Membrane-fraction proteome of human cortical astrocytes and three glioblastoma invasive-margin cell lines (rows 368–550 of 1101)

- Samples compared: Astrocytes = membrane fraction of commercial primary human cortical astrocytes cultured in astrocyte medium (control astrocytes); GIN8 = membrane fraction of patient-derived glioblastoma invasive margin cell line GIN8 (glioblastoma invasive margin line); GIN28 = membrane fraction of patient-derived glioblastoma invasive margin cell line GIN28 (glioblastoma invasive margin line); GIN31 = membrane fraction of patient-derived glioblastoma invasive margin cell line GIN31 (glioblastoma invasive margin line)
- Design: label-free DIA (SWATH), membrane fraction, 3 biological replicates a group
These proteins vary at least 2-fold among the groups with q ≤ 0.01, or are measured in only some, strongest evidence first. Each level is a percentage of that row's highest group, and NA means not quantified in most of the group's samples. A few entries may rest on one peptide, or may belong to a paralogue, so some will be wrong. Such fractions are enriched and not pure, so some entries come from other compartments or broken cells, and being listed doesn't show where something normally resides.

gene	protein id	protein	Astrocytes	GIN8	GIN28	GIN31
AK3	Q9UIJ7	GTP:AMP phosphotransferase AK3, mitochondrial	100	32	49	76
HTATIP2	Q9BUP3	Protein HTATIP2	31	100	95	42
PSMG1	O95456	Proteasome assembly chaperone 1	23	100	91	53
SARS1	P49591	Serine--tRNA ligase, cytoplasmic	69	77	100	32
EPN2	O95208	Epsin-2	65	100	23	34
ARHGEF2	Q92974	Rho guanine nucleotide exchange factor 2	24	55	41	100
PAWR	Q96IZ0	PRKC apoptosis WT1 regulator protein	22	79	22	100
OAT	P04181	Ornithine aminotransferase, mitochondrial	62	35	75	100
SLFN5	Q08AF3	Schlafen family member 5	82	41	100	27
EPHX1	P07099	Epoxide hydrolase 1	65	100	36	61
MRC2	Q9UBG0	C-type mannose receptor 2	95	100	69	39
GPR180	Q86V85	Integral membrane protein GPR180	53	83	30	100
ANXA11	P50995	Annexin A11	100	36	58	54
MRPS2	Q9Y399	Small ribosomal subunit protein uS2m	100	35	44	24
SNRNP70	P08621	U1 small nuclear ribonucleoprotein 70 kDa	100	37	43	22
SAMD9	Q5K651	Sterile alpha motif domain-containing protein 9	NA	100	26	31
PGK1	P00558	Phosphoglycerate kinase 1	34	49	100	35
TMEM205	Q6UW68	Transmembrane protein 205	44	83	30	100
TMEM230	Q96A57	Transmembrane protein 230	36	68	32	100
EIF4A2	Q14240	Eukaryotic initiation factor 4A-II	47	34	100	42
ARL3	P36405	ADP-ribosylation factor-like protein 3	99	33	100	49
RCC1	P18754	Regulator of chromosome condensation	100	28	23	24
PRMT1	Q99873	Protein arginine N-methyltransferase 1	68	37	100	46
CHCHD6	Q9BRQ6	MICOS complex subunit MIC25	100	22	18	NA
CMTM3	Q96MX0	CKLF-like MARVEL transmembrane domain-containing protein 3	94	100	33	NA
SNTB1	Q13884	Beta-1-syntrophin	68	23	100	NA
POLR1E	Q9GZS1	DNA-directed RNA polymerase I subunit RPA49	24	NA	56	100
MAP1B	P46821	Microtubule-associated protein 1B	100	69	62	35
GSTK1	Q9Y2Q3	Glutathione S-transferase kappa 1	73	51	35	100
LIN7C	Q9NUP9	Protein lin-7 homolog C	37	100	51	94
CIRBP	Q14011	Cold-inducible RNA-binding protein	54	34	100	65
KDSR	Q06136	3-ketodihydrosphingosine reductase	74	99	36	100
NASP	P49321	Nuclear autoantigenic sperm protein	43	82	100	28
CUL5	Q93034	Cullin-5	97	22	100	88
SLC12A9	Q9BXP2	Solute carrier family 12 member 9	25	35	22	100
SERINC3	Q13530	Serine incorporator 3	49	81	30	100
CLN3	Q13286	Battenin	33	85	27	100
CYP51A1	Q16850	Lanosterol 14-alpha demethylase	85	65	39	100
JAK1	P23458	Tyrosine-protein kinase JAK1	33	81	54	100
LBR	Q14739	Delta(14)-sterol reductase LBR	100	71	28	74
BMP1	P13497	Bone morphogenetic protein 1	NA	29	100	21
CDC16	Q13042	Cell division cycle protein 16 homolog	22	100	47	NA
CARS1	P49589	Cysteine--tRNA ligase, cytoplasmic	51	40	100	28
APMAP	Q9HDC9	Adipocyte plasma membrane-associated protein	37	51	40	100
SMC2	O95347	Structural maintenance of chromosomes protein 2	32	100	64	54
HYOU1	Q9Y4L1	Hypoxia up-regulated protein 1	43	36	100	41
RP2	O75695	Protein XRP2	36	38	29	100
CAB39	Q9Y376	Calcium-binding protein 39	61	100	42	36
GNA11	P29992	Guanine nucleotide-binding protein subunit alpha-11	48	36	49	100
ASNS	P08243	Asparagine synthetase [glutamine-hydrolyzing]	29	26	100	28
S100A11	P31949	Protein S100-A11	100	43	41	40
PRPF19	Q9UMS4	Pre-mRNA-processing factor 19	79	36	100	41
IL1RAP	Q9NPH3	Interleukin-1 receptor accessory protein	NA	100	69	33
GPR89A/GPR89B	B7ZAQ6	Golgi pH regulator A	77	92	36	100
EVA1A	Q9H8M9	Protein eva-1 homolog A	NA	31	NA	100
UPP1	Q16831	Uridine phosphorylase 1	25	37	30	100
CPNE3	O75131	Copine-3	91	53	36	100
ESYT2	A0FGR8	Extended synaptotagmin-2	57	57	36	100
SERPING1	P05155	Plasma protease C1 inhibitor	NA	36	31	100
ARPC1A	Q92747	Actin-related protein 2/3 complex subunit 1A	100	70	95	31
CRIM1	Q9NZV1	Cysteine-rich motor neuron 1 protein	27	NA	NA	100
TPT1	P13693	Translationally-controlled tumor protein	30	100	70	89
PLEC	Q15149	Plectin	100	72	71	38
FARP1	Q9Y4F1	FERM, ARHGEF and pleckstrin domain-containing protein 1	96	100	36	76
PRR11	Q96HE9	Proline-rich protein 11	22	100	21	51
DNAJB1	P25685	DnaJ homolog subfamily B member 1	55	100	36	89
PLPP3	O14495	Phospholipid phosphatase 3	46	31	58	100
SIPA1	Q96FS4	Signal-induced proliferation-associated protein 1	100	72	76	34
VPS11	Q9H270	Vacuolar protein sorting-associated protein 11 homolog	88	100	23	62
NCS1	P62166	Neuronal calcium sensor 1	28	100	52	35
CLIP2	Q9UDT6	CAP-Gly domain-containing linker protein 2	32	40	30	100
HACD2	Q6Y1H2	Very-long-chain (3R)-3-hydroxyacyl-CoA dehydratase 2	36	79	41	100
COL8A1	P27658	Collagen alpha-1(VIII) chain	100	32	NA	50
BYSL	Q13895	Bystin	100	34	56	30
CD151	P48509	CD151 antigen	46	31	67	100
MYO18A	Q92614	Unconventional myosin-XVIIIa	NA	100	35	31
SNAP29	O95721	Synaptosomal-associated protein 29	31	93	43	100
GPC1	P35052	Glypican-1	NA	30	NA	100
PPA2	Q9H2U2	Inorganic pyrophosphatase 2, mitochondrial	100	33	34	34
ECE1	P42892	Endothelin-converting enzyme 1	45	100	72	29
SLC8A1	P32418	Sodium/calcium exchanger 1	100	30	NA	NA
SLC25A22	Q9H936	Mitochondrial glutamate carrier 1	75	36	100	46
TFB1M	Q8WVM0	Dimethyladenosine transferase 1, mitochondrial	100	26	64	37
BAG2	O95816	BAG family molecular chaperone regulator 2	100	81	39	NA
PTPRA	P18433	Receptor-type tyrosine-protein phosphatase alpha	49	86	36	100
ADAM9	Q13443	Disintegrin and metalloproteinase domain-containing protein 9	87	60	36	100
PRPSAP2	O60256	Phosphoribosyl pyrophosphate synthase-associated protein 2	100	52	34	21
VKORC1L1	Q8N0U8	Vitamin K epoxide reductase complex subunit 1-like protein 1	39	47	36	100
RSL1D1	O76021	Ribosomal L1 domain-containing protein 1	100	31	75	27
ANO10	Q9NW15	Anoctamin-10	39	45	87	100
SCAMP1	O15126	Secretory carrier-associated membrane protein 1	56	85	100	32
LACTB2	Q53H82	Endoribonuclease LACTB2	25	NA	NA	100
LGALS9	O00182	Galectin-9	NA	29	100	NA
LMNB1	P20700	Lamin-B1	100	23	23	NA
MMP2	P08253	72 kDa type IV collagenase	34	100	70	NA
GGCT	O75223	Gamma-glutamylcyclotransferase	34	73	100	53
CD81	P60033	CD81 antigen	49	43	36	100
TEX264	Q9Y6I9	Testis-expressed protein 264	33	55	82	100
ITPR3	Q14573	Inositol 1,4,5-trisphosphate-gated calcium channel ITPR3	34	100	42	50
IVD	P26440	Isovaleryl-CoA dehydrogenase, mitochondrial	100	62	32	56
PALM2AKAP2	Q9Y2D5	PALM2-AKAP2 fusion protein	77	71	38	100
FAHD1	Q6P587	Oxaloacetate tautomerase FAHD1, mitochondrial	100	35	75	61
CALD1	Q05682	Caldesmon	26	43	22	100
SOD1	P00441	Superoxide dismutase [Cu-Zn]	26	100	71	35
PNPLA6	Q8IY17	Patatin-like phospholipase domain-containing protein 6	63	85	38	100
VASP	P50552	Vasodilator-stimulated phosphoprotein	56	51	35	100
P3H1	Q32P28	Prolyl 3-hydroxylase 1	38	73	100	74
LCP1	P13796	Plastin-2	NA	100	29	32
TOR1B	O14657	Torsin-1B	32	55	100	49
ABCB6	Q9NP58	ATP-binding cassette sub-family B member 6	30	45	100	97
TRIM25	Q14258	E3 ubiquitin/ISG15 ligase TRIM25	39	100	58	45
STX7	O15400	Syntaxin-7	38	57	42	100
CDK2	P24941	Cyclin-dependent kinase 2	24	100	44	32
PLP2	Q04941	Proteolipid protein 2	33	100	NA	93
CD274	Q9NZQ7	Programmed cell death 1 ligand 1	100	39	95	54
TMED4	Q7Z7H5	Transmembrane emp24 domain-containing protein 4	37	59	36	100
SLC4A7	Q9Y6M7	Sodium bicarbonate cotransporter 3	100	64	82	34
TECR	Q9NZ01	Very-long-chain enoyl-CoA reductase	42	100	46	71
CYB5R1	Q9UHQ9	NADH-cytochrome b5 reductase 1	68	78	31	100
PRMT5	O14744	Protein arginine N-methyltransferase 5	52	60	100	32
COL7A1	Q02388	Collagen alpha-1(VII) chain	30	100	54	NA
ANXA6	P08133	Annexin A6	100	77	57	40
SQSTM1	Q13501	Sequestosome-1	34	98	61	100
TMEM47	Q9BQJ4	Transmembrane protein 47	46	23	NA	100
RCN1	Q15293	Reticulocalbin-1	39	31	89	100
TMEM9	Q9P0T7	Proton-transporting V-type ATPase complex assembly regulator TMEM9	63	100	29	53
CRTAP	O75718	Cartilage-associated protein	38	93	100	84
OGA	O60502	Protein O-GlcNAcase	100	33	44	46
MAN1A1	P33908	Mannosyl-oligosaccharide 1,2-alpha-mannosidase IA	36	30	40	100
DCXR	Q7Z4W1	L-xylulose reductase	100	43	72	31
CHST14	Q8NCH0	Carbohydrate sulfotransferase 14	57	83	32	100
SFXN3	Q9BWM7	Sideroflexin-3	100	49	36	32
LAMP1	P11279	Lysosome-associated membrane glycoprotein 1	51	93	37	100
PYGM	P11217	Glycogen phosphorylase, muscle form	100	43	33	40
MGST3	O14880	Glutathione S-transferase 3, mitochondrial	86	100	42	74
ACADM	P11310	Medium-chain specific acyl-CoA dehydrogenase, mitochondrial	39	89	100	38
TRIP6	Q15654	Thyroid receptor-interacting protein 6	24	29	34	100
PARK7	Q99497	Parkinson disease protein 7	61	40	100	54
SAFB2	Q14151	Scaffold attachment factor B2	100	29	60	NA
TAP2	Q03519	Antigen peptide transporter 2	37	100	68	59
COLGALT1	Q8NBJ5	Procollagen galactosyltransferase 1	38	100	59	91
MVP	Q14764	Major vault protein	100	34	55	36
GNB2	P62879	Guanine nucleotide-binding protein G(I)/G(S)/G(T) subunit beta-2	41	33	47	100
TRIP13	Q15645	Pachytene checkpoint protein 2 homolog	32	100	81	50
SMPD1	P17405	Sphingomyelin phosphodiesterase	40	31	62	100
G6PC3	Q9BUM1	Glucose-6-phosphatase 3	44	52	100	34
TMEM65	Q6PI78	Transmembrane protein 65	57	100	32	74
TMEM30A	Q9NV96	Cell cycle control protein 50A	55	53	29	100
SNRPE	P62304	Small nuclear ribonucleoprotein E	100	57	46	26
NOC2L	Q9Y3T9	Nucleolar complex protein 2 homolog	100	25	45	NA
NNMT	P40261	Nicotinamide N-methyltransferase	38	44	48	100
BCS1L	Q9Y276	Mitochondrial chaperone BCS1	100	57	38	31
LPCAT1	Q8NF37	Lysophosphatidylcholine acyltransferase 1	73	34	64	100
SUMF2	Q8NBJ7	Inactive C-alpha-formylglycine-generating enzyme 2	39	100	51	63
COLEC12	Q5KU26	Collectin-12	100	33	NA	NA
BET1	O15155	BET1 homolog	31	53	56	100
ACIN1	Q9UKV3	Apoptotic chromatin condensation inducer in the nucleus	100	28	NA	NA
MRTO4	Q9UKD2	mRNA turnover protein 4 homolog	83	35	100	42
LYRM7	Q5U5X0	Complex III assembly factor LYRM7	78	34	100	98
TLN2	Q9Y4G6	Talin-2	39	87	44	100
ALDOA	P04075	Fructose-bisphosphate aldolase A	31	40	85	100
NFIX	Q14938	Nuclear factor 1 X-type	36	43	43	100
ELOVL1	Q9BW60	Very long chain fatty acid elongase 1	34	57	47	100
SMC4	Q9NTJ3	Structural maintenance of chromosomes protein 4	38	100	75	70
NCAPG	Q9BPX3	Condensin complex subunit 3	37	100	62	65
ARFGAP3	Q9NP61	ADP-ribosylation factor GTPase-activating protein 3	37	100	78	97
SFT2D2	O95562	Vesicle transport protein SFT2B	59	100	29	67
SLC44A1	Q8WWI5	Choline transporter-like protein 1	100	96	45	37
PNPLA8	Q9NP80	Calcium-independent phospholipase A2-gamma	NA	39	66	100
SLC25A4	P12235	ADP/ATP translocase 1	100	49	40	61
LAMP2	P13473	Lysosome-associated membrane glycoprotein 2	54	72	36	100
SON	P18583	Protein SON	100	36	25	NA
SLC12A7	Q9Y666	Solute carrier family 12 member 7	NA	100	29	NA
PITRM1	Q5JRX3	Presequence protease, mitochondrial	100	65	36	36
MYH10	P35580	Myosin-10	100	78	32	76
SPR	P35270	Sepiapterin reductase	30	48	47	100
LYPLA2	O95372	Acyl-protein thioesterase 2	67	100	55	31
BCAT1	P54687	Branched-chain-amino-acid aminotransferase, cytosolic	46	36	100	NA
CHP1	Q99653	Calcineurin B homologous protein 1	31	100	58	43
CDC42EP1	Q00587	Cdc42 effector protein 1	NA	64	31	100
AK2	P54819	Adenylate kinase 2, mitochondrial	46	50	100	34
GBA1	P04062	Lysosomal acid glucosylceramidase	40	100	42	76
PHYH	O14832	Phytanoyl-CoA dioxygenase, peroxisomal	47	68	29	100